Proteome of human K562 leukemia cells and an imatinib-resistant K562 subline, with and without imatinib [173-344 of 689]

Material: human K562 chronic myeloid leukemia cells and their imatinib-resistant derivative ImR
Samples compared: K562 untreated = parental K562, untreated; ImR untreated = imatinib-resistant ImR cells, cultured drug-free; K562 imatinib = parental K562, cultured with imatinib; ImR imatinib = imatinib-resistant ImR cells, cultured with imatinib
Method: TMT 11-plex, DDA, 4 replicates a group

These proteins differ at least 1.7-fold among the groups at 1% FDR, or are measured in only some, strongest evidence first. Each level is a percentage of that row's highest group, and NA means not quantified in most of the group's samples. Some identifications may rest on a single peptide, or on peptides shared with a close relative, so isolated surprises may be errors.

Stromal membrane-associated protein 2 (SMAP2): K562 untreated = 100, ImR untreated = 44, K562 imatinib = 66, ImR imatinib = 47; Annexin A3 (ANXA3): K562 untreated = 97, ImR untreated = 51, K562 imatinib = 100, ImR imatinib = 46; Thyrotropin-releasing hormone-degrading ectoenzyme (TRHDE): K562 untreated = 33, ImR untreated = 100, K562 imatinib = 43, ImR imatinib = 84; Interferon-induced 35 kDa protein (IFI35): K562 untreated = 97, ImR untreated = 38, K562 imatinib = 100, ImR imatinib = 45; Sigma intracellular receptor 2 (TMEM97): K562 untreated = 100, ImR untreated = 55, K562 imatinib = 98, ImR imatinib = 42; Cathepsin Z (CTSZ): K562 untreated = 97, ImR untreated = 49, K562 imatinib = 100, ImR imatinib = 54; Hepatoma-derived growth factor-related protein 3 (HDGFL3): K562 untreated = 76, ImR untreated = 47, K562 imatinib = 100, ImR imatinib = 38; Cytosolic phospholipase A2 (PLA2G4A): K562 untreated = 42, ImR untreated = 100, K562 imatinib = 49, ImR imatinib = 92; Carnitine O-palmitoyltransferase 1, liver isoform (CPT1A): K562 untreated = 87, ImR untreated = 48, K562 imatinib = 100, ImR imatinib = 58; Glycerol kinase (GK): K562 untreated = 46, ImR untreated = 100, K562 imatinib = 54, ImR imatinib = 95; Apolipoprotein E (APOE): K562 untreated = 25, ImR untreated = 100, K562 imatinib = 33, ImR imatinib = 73; 17S U2 SnRNP complex component HTATSF1 (HTATSF1): K562 untreated = 96, ImR untreated = 51, K562 imatinib = 100, ImR imatinib = 53; Hydroxyacylglutathione hydrolase, mitochondrial (HAGH): K562 untreated = 70, ImR untreated = 46, K562 imatinib = 100, ImR imatinib = 60; S-methyl-5'-thioadenosine phosphorylase (MTAP): K562 untreated = 41, ImR untreated = 100, K562 imatinib = 49, ImR imatinib = 77; Dolichol-phosphate mannosyltransferase subunit 1 (DPM1): K562 untreated = 45, ImR untreated = 100, K562 imatinib = 44, ImR imatinib = 96; V-type immunoglobulin domain-containing suppressor of T-cell activation (VSIR): K562 untreated = 84, ImR untreated = 35, K562 imatinib = 100, ImR imatinib = 51; BAR/IMD domain-containing adapter protein 2-like 1 (BAIAP2L1): K562 untreated = 100, ImR untreated = 35, K562 imatinib = 76, ImR imatinib = 44; Bone marrow stromal antigen 2 (BST2): K562 untreated = 100, ImR untreated = 56, K562 imatinib = 81, ImR imatinib = 49; Uncharacterized protein KIAA0513 (KIAA0513): K562 untreated = 74, ImR untreated = 38, K562 imatinib = 100, ImR imatinib = 48; Transient receptor potential cation channel subfamily V member 2 (TRPV2): K562 untreated = 56, ImR untreated = 100, K562 imatinib = 57, ImR imatinib = 97; Polyunsaturated fatty acid 5-lipoxygenase (ALOX5): K562 untreated = 65, ImR untreated = 36, K562 imatinib = 100, ImR imatinib = 45; B-cell receptor-associated protein 31 (BCAP31): K562 untreated = 100, ImR untreated = 54, K562 imatinib = 93, ImR imatinib = 47; Lupus La protein (SSB): K562 untreated = 100, ImR untreated = 49, K562 imatinib = 95, ImR imatinib = 43; Rab11 family-interacting protein 1 (RAB11FIP1): K562 untreated = 95, ImR untreated = 53, K562 imatinib = 100, ImR imatinib = 53; Guanylate-binding protein 2 (GBP2): K562 untreated = 52, ImR untreated = 100, K562 imatinib = 58, ImR imatinib = 100; Influenza virus NS1A-binding protein (IVNS1ABP): K562 untreated = 50, ImR untreated = 88, K562 imatinib = 44, ImR imatinib = 100; Platelet endothelial cell adhesion molecule (PECAM1): K562 untreated = 100, ImR untreated = 33, K562 imatinib = 74, ImR imatinib = 37; Heterogeneous nuclear ribonucleoprotein A3 (HNRNPA3): K562 untreated = 91, ImR untreated = 55, K562 imatinib = 100, ImR imatinib = 54.
Liprin-beta-1 (PPFIBP1): K562 untreated = 44, ImR untreated = 100, K562 imatinib = 48, ImR imatinib = 87; Ubiquitin-like FUBI-ribosomal protein eS30 fusion protein (FAU): K562 untreated = 92, ImR untreated = 100, K562 imatinib = 30, ImR imatinib = 70; Serine beta-lactamase-like protein LACTB, mitochondrial (LACTB): K562 untreated = 88, ImR untreated = 46, K562 imatinib = 100, ImR imatinib = 51; LRP chaperone MESD (MESD): K562 untreated = 100, ImR untreated = 51, K562 imatinib = 97, ImR imatinib = 44; Zinc finger CCCH domain-containing protein 18 (ZC3H18): K562 untreated = 86, ImR untreated = 54, K562 imatinib = 100, ImR imatinib = 51; Zinc finger protein 512 (ZNF512): K562 untreated = 81, ImR untreated = 50, K562 imatinib = 100, ImR imatinib = 54; Ankyrin repeat and MYND domain-containing protein 2 (ANKMY2): K562 untreated = 100, ImR untreated = 54, K562 imatinib = 92, ImR imatinib = 54; Myeloid cell surface antigen CD33 (CD33): K562 untreated = 100, ImR untreated = 33, K562 imatinib = 99, ImR imatinib = 39; E3 ubiquitin-protein ligase RNF213 (RNF213): K562 untreated = 97, ImR untreated = 52, K562 imatinib = 100, ImR imatinib = 59; Pyruvate kinase PKM (PKM): K562 untreated = 100, ImR untreated = 52, K562 imatinib = 97, ImR imatinib = 52; UDP-glucose 6-dehydrogenase (UGDH): K562 untreated = 55, ImR untreated = 100, K562 imatinib = 62, ImR imatinib = 96; LIM and SH3 domain protein 1 (LASP1): K562 untreated = 100, ImR untreated = 48, K562 imatinib = 91, ImR imatinib = 49; Transcriptional repressor CTCFL (CTCFL): K562 untreated = 100, ImR untreated = 41, K562 imatinib = 77, ImR imatinib = 45; DnaJ homolog subfamily B member 4 (DNAJB4): K562 untreated = 98, ImR untreated = 54, K562 imatinib = 100, ImR imatinib = 50; Neuroblast differentiation-associated protein AHNAK (AHNAK): K562 untreated = 100, ImR untreated = 53, K562 imatinib = 99, ImR imatinib = 50; Four and a half LIM domains protein 2 (FHL2): K562 untreated = 54, ImR untreated = 100, K562 imatinib = 50, ImR imatinib = 92; Dolichol-phosphate mannosyltransferase subunit 3 (DPM3): K562 untreated = 34, ImR untreated = 100, K562 imatinib = 44, ImR imatinib = 87; P-selectin glycoprotein ligand 1 (SELPLG): K562 untreated = 76, ImR untreated = 36, K562 imatinib = 100, ImR imatinib = 35; Lysosomal membrane ascorbate-dependent ferrireductase CYB561A3 (CYB561A3): K562 untreated = 42, ImR untreated = 92, K562 imatinib = 58, ImR imatinib = 100; RAD50-interacting protein 1 (RINT1): K562 untreated = 46, ImR untreated = 100, K562 imatinib = 45, ImR imatinib = 84; 5'-3' exonuclease PLD3 (PLD3): K562 untreated = 81, ImR untreated = 53, K562 imatinib = 100, ImR imatinib = 56; Transketolase (TKT): K562 untreated = 98, ImR untreated = 56, K562 imatinib = 100, ImR imatinib = 53; Lysosome membrane protein 2 (SCARB2): K562 untreated = 74, ImR untreated = 52, K562 imatinib = 100, ImR imatinib = 56; Solute carrier family 35 member F6 (SLC35F6): K562 untreated = 78, ImR untreated = 43, K562 imatinib = 100, ImR imatinib = 40; Src kinase-associated phosphoprotein 2 (SKAP2): K562 untreated = 100, ImR untreated = 43, K562 imatinib = 96, ImR imatinib = 54; 1-phosphatidylinositol 4,5-bisphosphate phosphodiesterase delta-1 (PLCD1): K562 untreated = 90, ImR untreated = 46, K562 imatinib = 100, ImR imatinib = 50; Hepatocyte growth factor (HGF): K562 untreated = 27, ImR untreated = 69, K562 imatinib = 37, ImR imatinib = 100; Huntingtin-interacting protein 1 (HIP1): K562 untreated = 99, ImR untreated = 49, K562 imatinib = 100, ImR imatinib = 58.
Protein-glutamine gamma-glutamyltransferase 2 (TGM2): K562 untreated = 87, ImR untreated = 51, K562 imatinib = 100, ImR imatinib = 50; Signal transducer and activator of transcription 5B (STAT5B): K562 untreated = 83, ImR untreated = 49, K562 imatinib = 100, ImR imatinib = 49; Microtubule-actin cross-linking factor 1, isoforms 1/2/3/4/5 (MACF1): K562 untreated = 100, ImR untreated = 55, K562 imatinib = 84, ImR imatinib = 58; Very-long-chain 3-oxoacyl-CoA reductase (HSD17B12): K562 untreated = 49, ImR untreated = 100, K562 imatinib = 53, ImR imatinib = 89; Prohibitin-2 (PHB2): K562 untreated = 34, ImR untreated = 100, K562 imatinib = 35, ImR imatinib = 72; Microtubule-associated protein RP/EB family member 3 (MAPRE3): K562 untreated = 100, ImR untreated = 36, K562 imatinib = 100, ImR imatinib = 42; Dihydropyrimidinase-related protein 2 (DPYSL2): K562 untreated = 54, ImR untreated = 100, K562 imatinib = 58, ImR imatinib = 99; Collagen alpha-1(XVIII) chain (COL18A1): K562 untreated = 51, ImR untreated = 97, K562 imatinib = 66, ImR imatinib = 100; Putative postmeiotic segregation increased 2-like protein 11 (PMS2P11): K562 untreated = 92, ImR untreated = 55, K562 imatinib = 100, ImR imatinib = 45; Small integral membrane protein 1 (SMIM1): K562 untreated = 70, ImR untreated = 51, K562 imatinib = 100, ImR imatinib = 50; NAD(P)H dehydrogenase [quinone] 1 (NQO1): K562 untreated = 100, ImR untreated = 47, K562 imatinib = 93, ImR imatinib = 48; Nardilysin (NRDC): K562 untreated = 100, ImR untreated = 55, K562 imatinib = 90, ImR imatinib = 54; Ataxin-10 (ATXN10): K562 untreated = 35, ImR untreated = 100, K562 imatinib = 38, ImR imatinib = 88; Large ribosomal subunit protein bL12m (MRPL12): K562 untreated = 39, ImR untreated = 100, K562 imatinib = 38, ImR imatinib = 88; Basement membrane-specific heparan sulfate proteoglycan core protein (HSPG2): K562 untreated = 52, ImR untreated = 98, K562 imatinib = 71, ImR imatinib = 100; Puromycin-sensitive aminopeptidase (NPEPPS): K562 untreated = 93, ImR untreated = 55, K562 imatinib = 100, ImR imatinib = 57; MTOR-associated protein MEAK7 (MEAK7): K562 untreated = 81, ImR untreated = 48, K562 imatinib = 100, ImR imatinib = 53; Zyxin (ZYX): K562 untreated = 73, ImR untreated = 99, K562 imatinib = 52, ImR imatinib = 100; Vesicle-fusing ATPase (NSF): K562 untreated = 100, ImR untreated = 55, K562 imatinib = 93, ImR imatinib = 55; Small ribosomal subunit protein mS27 (MRPS27): K562 untreated = 31, ImR untreated = 100, K562 imatinib = 34, ImR imatinib = 77; Tyrosine-protein kinase Fyn (FYN): K562 untreated = 40, ImR untreated = 78, K562 imatinib = 56, ImR imatinib = 100; Adenosine 5'-monophosphoramidase HINT1 (HINT1): K562 untreated = 100, ImR untreated = 48, K562 imatinib = 83, ImR imatinib = 48; Keratin, type I cytoskeletal 18 (KRT18): K562 untreated = 57, ImR untreated = 100, K562 imatinib = 50, ImR imatinib = 82; SWI/SNF complex subunit SMARCC2 (SMARCC2): K562 untreated = 86, ImR untreated = 54, K562 imatinib = 100, ImR imatinib = 53; Methanethiol oxidase (SELENBP1): K562 untreated = 72, ImR untreated = 54, K562 imatinib = 100, ImR imatinib = 55; Microtubule-associated protein RP/EB family member 2 (MAPRE2): K562 untreated = 100, ImR untreated = 50, K562 imatinib = 75, ImR imatinib = 48; ATP synthase peripheral stalk subunit OSCP, mitochondrial (ATP5PO): K562 untreated = 43, ImR untreated = 100, K562 imatinib = 43, ImR imatinib = 81; Large ribosomal subunit protein mL44 (MRPL44): K562 untreated = 33, ImR untreated = 100, K562 imatinib = 37, ImR imatinib = 86.
Methyl-CpG-binding protein 2 (MECP2): K562 untreated = 86, ImR untreated = 48, K562 imatinib = 100, ImR imatinib = 53; Hematopoietic lineage cell-specific protein (HCLS1): K562 untreated = 94, ImR untreated = 49, K562 imatinib = 100, ImR imatinib = 54; Ribonuclease T2 (RNASET2): K562 untreated = 100, ImR untreated = 44, K562 imatinib = 75, ImR imatinib = 36; Succinate dehydrogenase cytochrome b560 subunit, mitochondrial (SDHC): K562 untreated = 44, ImR untreated = 74, K562 imatinib = 54, ImR imatinib = 100; Heat shock 70 kDa protein 4L (HSPA4L): K562 untreated = 56, ImR untreated = 100, K562 imatinib = 56, ImR imatinib = 91; EH domain-containing protein 2 (EHD2): K562 untreated = 57, ImR untreated = 98, K562 imatinib = 52, ImR imatinib = 100; CMRF35-like molecule 8 (CD300A): K562 untreated = 100, ImR untreated = 46, K562 imatinib = 94, ImR imatinib = 49; Tight junction protein 2 (TJP2): K562 untreated = 54, ImR untreated = 100, K562 imatinib = 71, ImR imatinib = 93; Glutathione S-transferase omega-1 (GSTO1): K562 untreated = 27, ImR untreated = 100, K562 imatinib = 30, ImR imatinib = 67; Scinderin (SCIN): K562 untreated = 53, ImR untreated = 61, K562 imatinib = 100, ImR imatinib = 65; Matrix remodeling-associated protein 8 (MXRA8): K562 untreated = 45, ImR untreated = 31, K562 imatinib = 100, ImR imatinib = 64; Rap1 GTPase-GDP dissociation stimulator 1 (RAP1GDS1): K562 untreated = 35, ImR untreated = 100, K562 imatinib = 38, ImR imatinib = 78; Folylpolyglutamate synthase, mitochondrial (FPGS): K562 untreated = 60, ImR untreated = 92, K562 imatinib = 49, ImR imatinib = 100; Endoplasmic reticulum metallopeptidase 1 (ERMP1): K562 untreated = 85, ImR untreated = 57, K562 imatinib = 100, ImR imatinib = 56; Protein disulfide-isomerase A3 (PDIA3): K562 untreated = 100, ImR untreated = 58, K562 imatinib = 90, ImR imatinib = 53; Destrin (DSTN): K562 untreated = 45, ImR untreated = 100, K562 imatinib = 52, ImR imatinib = 95; DNA-directed RNA polymerases I, II, and III subunit RPABC3 (POLR2H): K562 untreated = 54, ImR untreated = 100, K562 imatinib = 53, ImR imatinib = 81; Serine/threonine-protein kinase MRCK beta (CDC42BPB): K562 untreated = 53, ImR untreated = 100, K562 imatinib = 64, ImR imatinib = 100; Serine racemase (SRR): K562 untreated = 91, ImR untreated = 47, K562 imatinib = 100, ImR imatinib = 53; CB1 cannabinoid receptor-interacting protein 1 (CNRIP1): K562 untreated = 50, ImR untreated = 96, K562 imatinib = 61, ImR imatinib = 100; Growth/differentiation factor 15 (GDF15): K562 untreated = 47, ImR untreated = 100, K562 imatinib = 39, ImR imatinib = 71; Erythroid membrane-associated protein (ERMAP): K562 untreated = 62, ImR untreated = 49, K562 imatinib = 100, ImR imatinib = 50; Reticulophagy regulator 3 (RETREG3): K562 untreated = 95, ImR untreated = 46, K562 imatinib = 100, ImR imatinib = 53; Leucyl-cystinyl aminopeptidase (LNPEP): K562 untreated = 90, ImR untreated = 54, K562 imatinib = 100, ImR imatinib = 57; Guanine nucleotide exchange factor for Rab-3A (RAB3IL1): K562 untreated = 72, ImR untreated = 46, K562 imatinib = 100, ImR imatinib = 49; Ensconsin (MAP7): K562 untreated = 100, ImR untreated = 57, K562 imatinib = 94, ImR imatinib = 42; Deoxyhypusine synthase (DHPS): K562 untreated = 63, ImR untreated = 92, K562 imatinib = 57, ImR imatinib = 100; Eukaryotic translation initiation factor 3 subunit M (EIF3M): K562 untreated = 37, ImR untreated = 100, K562 imatinib = 35, ImR imatinib = 87.
Ras GTPase-activating-like protein IQGAP1 (IQGAP1): K562 untreated = 100, ImR untreated = 40, K562 imatinib = 72, ImR imatinib = 39; Retinol dehydrogenase 11 (RDH11): K562 untreated = 51, ImR untreated = 100, K562 imatinib = 47, ImR imatinib = 92; REST corepressor 3 (RCOR3): K562 untreated = 87, ImR untreated = 62, K562 imatinib = 100, ImR imatinib = 53; Ferric-chelate reductase 1 (FRRS1): K562 untreated = 89, ImR untreated = 50, K562 imatinib = 100, ImR imatinib = 49; Tyrosine-protein phosphatase non-receptor type 7 (PTPN7): K562 untreated = 53, ImR untreated = 100, K562 imatinib = 47, ImR imatinib = 81; ATP-binding cassette sub-family D member 1 (ABCD1): K562 untreated = 70, ImR untreated = 59, K562 imatinib = 100, ImR imatinib = 46; UBX domain-containing protein 4 (UBXN4): K562 untreated = 100, ImR untreated = 60, K562 imatinib = 100, ImR imatinib = 57; Cell division cycle protein 23 homolog (CDC23): K562 untreated = 35, ImR untreated = 100, K562 imatinib = 45, ImR imatinib = 96; Olfactomedin-like protein 3 (OLFML3): K562 untreated = 32, ImR untreated = 100, K562 imatinib = 36, ImR imatinib = 68; Phosphatidylcholine transfer protein (PCTP): K562 untreated = 100, ImR untreated = 56, K562 imatinib = 93, ImR imatinib = 52; Fructosamine-3-kinase (FN3K): K562 untreated = 33, ImR untreated = 100, K562 imatinib = 43, ImR imatinib = 87; Shootin-1 (SHTN1): K562 untreated = 100, ImR untreated = 50, K562 imatinib = 78, ImR imatinib = 49; Moesin (MSN): K562 untreated = 100, ImR untreated = 56, K562 imatinib = 82, ImR imatinib = 51; Saccharopine dehydrogenase-like oxidoreductase (SCCPDH): K562 untreated = 47, ImR untreated = 98, K562 imatinib = 55, ImR imatinib = 100; Girdin (CCDC88A): K562 untreated = 98, ImR untreated = 50, K562 imatinib = 100, ImR imatinib = 57; Docking protein 1 (DOK1): K562 untreated = 100, ImR untreated = 56, K562 imatinib = 95, ImR imatinib = 57; CAP-Gly domain-containing linker protein 1 (CLIP1): K562 untreated = 100, ImR untreated = 57, K562 imatinib = 90, ImR imatinib = 56; Kynureninase (KYNU): K562 untreated = 51, ImR untreated = 95, K562 imatinib = 46, ImR imatinib = 100; Required for meiotic nuclear division protein 1 homolog (RMND1): K562 untreated = 55, ImR untreated = 100, K562 imatinib = 66, ImR imatinib = 94; Pyrroline-5-carboxylate reductase 2 (PYCR2): K562 untreated = 51, ImR untreated = 100, K562 imatinib = 54, ImR imatinib = 93; Dimethyladenosine transferase 1, mitochondrial (TFB1M): K562 untreated = 35, ImR untreated = 100, K562 imatinib = 35, ImR imatinib = 78; Tissue alpha-L-fucosidase (FUCA1): K562 untreated = 78, ImR untreated = 54, K562 imatinib = 100, ImR imatinib = 53; Glycophorin-A (GYPA): K562 untreated = 64, ImR untreated = 51, K562 imatinib = 100, ImR imatinib = 48; NPC intracellular cholesterol transporter 2 (NPC2): K562 untreated = 84, ImR untreated = 52, K562 imatinib = 100, ImR imatinib = 56; Tetraspanin-14 (TSPAN14): K562 untreated = 94, ImR untreated = 45, K562 imatinib = 100, ImR imatinib = 42; Rho GTPase-activating protein 4 (ARHGAP4): K562 untreated = 100, ImR untreated = 55, K562 imatinib = 96, ImR imatinib = 61; Cytoplasmic tRNA 2-thiolation protein 2 (CTU2): K562 untreated = 100, ImR untreated = 63, K562 imatinib = 81, ImR imatinib = 58; m-AAA protease-interacting protein 1, mitochondrial (MAIP1): K562 untreated = 41, ImR untreated = 92, K562 imatinib = 56, ImR imatinib = 100.
Glycophorin-C (GYPC): K562 untreated = 89, ImR untreated = 51, K562 imatinib = 100, ImR imatinib = 48; Pachytene checkpoint protein 2 homolog (TRIP13): K562 untreated = 56, ImR untreated = 100, K562 imatinib = 54, ImR imatinib = 89; Melanoma-associated antigen 1 (MAGEA1): K562 untreated = 100, ImR untreated = 41, K562 imatinib = 94, ImR imatinib = 44; Microtubule-associated protein 1 light chain 3 beta 2 (MAP1LC3B2): K562 untreated = 57, ImR untreated = 100, K562 imatinib = 48, ImR imatinib = 81; ADP-ribosylation factor-like protein 2 (ARL2): K562 untreated = 41, ImR untreated = 100, K562 imatinib = 40, ImR imatinib = 88; ATP synthase F(0) complex subunit j, mitochondrial (ATP5MJ): K562 untreated = 35, ImR untreated = 71, K562 imatinib = 34, ImR imatinib = 100; E3 ubiquitin-protein ligase ZNRF2 (ZNRF2): K562 untreated = 100, ImR untreated = 40, K562 imatinib = 64, ImR imatinib = 33; Prolyl 3-hydroxylase OGFOD1 (OGFOD1): K562 untreated = 67, ImR untreated = 100, K562 imatinib = 57, ImR imatinib = 89; Protein PML (PML): K562 untreated = 82, ImR untreated = 57, K562 imatinib = 100, ImR imatinib = 57; Drebrin (DBN1): K562 untreated = 100, ImR untreated = 68, K562 imatinib = 97, ImR imatinib = 57; Transferrin receptor protein 2 (TFR2): K562 untreated = 67, ImR untreated = 56, K562 imatinib = 100, ImR imatinib = 62; NF-kappa-B-activating protein (NKAP): K562 untreated = 91, ImR untreated = 56, K562 imatinib = 100, ImR imatinib = 55; Sodium-coupled neutral amino acid transporter 5 (SLC38A5): K562 untreated = 91, ImR untreated = 100, K562 imatinib = 54, ImR imatinib = 94; Targeting protein for Xklp2 (TPX2): K562 untreated = 100, ImR untreated = 84, K562 imatinib = 57, ImR imatinib = 74; 14-3-3 protein sigma (SFN): K562 untreated = 45, ImR untreated = 81, K562 imatinib = 38, ImR imatinib = 100; Na(+)/H(+) exchange regulatory cofactor NHE-RF1 (NHERF1): K562 untreated = 100, ImR untreated = 54, K562 imatinib = 87, ImR imatinib = 53; Importin subunit alpha-1 (KPNA2): K562 untreated = 90, ImR untreated = 93, K562 imatinib = 51, ImR imatinib = 100; Band 3 anion transport protein (SLC4A1): K562 untreated = 45, ImR untreated = 40, K562 imatinib = 100, ImR imatinib = 47; Melanoma-associated antigen B2 (MAGEB2): K562 untreated = 53, ImR untreated = 100, K562 imatinib = 56, ImR imatinib = 95; Gamma-glutamylcyclotransferase (GGCT): K562 untreated = 100, ImR untreated = 53, K562 imatinib = 99, ImR imatinib = 51; High mobility group protein B3 (HMGB3): K562 untreated = 100, ImR untreated = 48, K562 imatinib = 92, ImR imatinib = 38; 1-phosphatidylinositol 4,5-bisphosphate phosphodiesterase gamma-2 (PLCG2): K562 untreated = 94, ImR untreated = 49, K562 imatinib = 100, ImR imatinib = 54; N-acetylglucosamine-6-sulfatase (GNS): K562 untreated = 75, ImR untreated = 50, K562 imatinib = 100, ImR imatinib = 57; Protein JTB (JTB): K562 untreated = 41, ImR untreated = 82, K562 imatinib = 41, ImR imatinib = 100; Microsomal glutathione S-transferase 1 (MGST1): K562 untreated = 37, ImR untreated = 100, K562 imatinib = 37, ImR imatinib = 87; Ammonium transporter Rh type A (RHAG): K562 untreated = 90, ImR untreated = 58, K562 imatinib = 100, ImR imatinib = 48; GRB2-related adapter protein 2 (GRAP2): K562 untreated = 100, ImR untreated = 45, K562 imatinib = 88, ImR imatinib = 62; Phosphatidylinositol-binding clathrin assembly protein (PICALM): K562 untreated = 100, ImR untreated = 54, K562 imatinib = 86, ImR imatinib = 50.
Methylsterol monooxygenase 1 (MSMO1): K562 untreated = 69, ImR untreated = 100, K562 imatinib = 51, ImR imatinib = 90; Rap1 GTPase-activating protein 1 (RAP1GAP): K562 untreated = 67, ImR untreated = 47, K562 imatinib = 100, ImR imatinib = 56; Reelin (RELN): K562 untreated = 55, ImR untreated = 65, K562 imatinib = 100, ImR imatinib = 72; Leucine-rich repeat-containing protein 4B (LRRC4B): K562 untreated = 49, ImR untreated = 97, K562 imatinib = 50, ImR imatinib = 100.